== Mouse lung metabolites (negative-mode LC-MS) after bilateral renal ischemia, sham surgery or no surgery, over one week ==

Adult male C57BL/6 mice had both renal pedicles clamped for 22 minutes under avertin anaesthesia to cause ischemic acute kidney injury. Sham mice underwent the same laparotomy without clamping, and a further group had no surgery. Lungs were taken at 4 hours, 24 hours or 7 days, snap-frozen without perfusion and extracted for polar metabolites. The aim was to see how injury to the kidney, a distant organ, alters lung metabolism.

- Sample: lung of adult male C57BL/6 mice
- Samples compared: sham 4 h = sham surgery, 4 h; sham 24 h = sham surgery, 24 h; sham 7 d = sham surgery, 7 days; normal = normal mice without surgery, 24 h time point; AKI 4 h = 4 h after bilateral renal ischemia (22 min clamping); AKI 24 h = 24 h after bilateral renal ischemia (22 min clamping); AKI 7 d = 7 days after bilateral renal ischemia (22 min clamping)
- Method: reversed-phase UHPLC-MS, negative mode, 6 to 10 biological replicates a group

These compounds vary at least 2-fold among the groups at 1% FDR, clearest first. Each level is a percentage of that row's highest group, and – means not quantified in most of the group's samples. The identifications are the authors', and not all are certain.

molecule	sham 4 h	sham 24 h	sham 7 d	normal	AKI 4 h	AKI 24 h	AKI 7 d
Allantoin	12	5	5	6	34	100	16
2-Hydroxyglutaric acid or Citramalic acid	100	36	26	32	70	42	27
Ribose	27	26	23	27	35	100	59
2-Phosphoglyceric acid or 3-Phosphoglyceric acid	75	99	26	100	66	78	28
Glucose	68	51	60	47	53	100	97
Glucuronic acid	100	79	72	68	70	44	67

Allantoin, an oxidation product of urate (formed by uricase in mice), is highest 24 hours after kidney injury and is also well above sham and unoperated lungs at 4 hours and 7 days. A pentose feature reported as ribose also peaks at 24 hours, and glucose is highest at 24 hours and 7 days after injury. The lungs were not perfused, so blood solutes that build up when the kidneys fail may contribute to these tissue levels.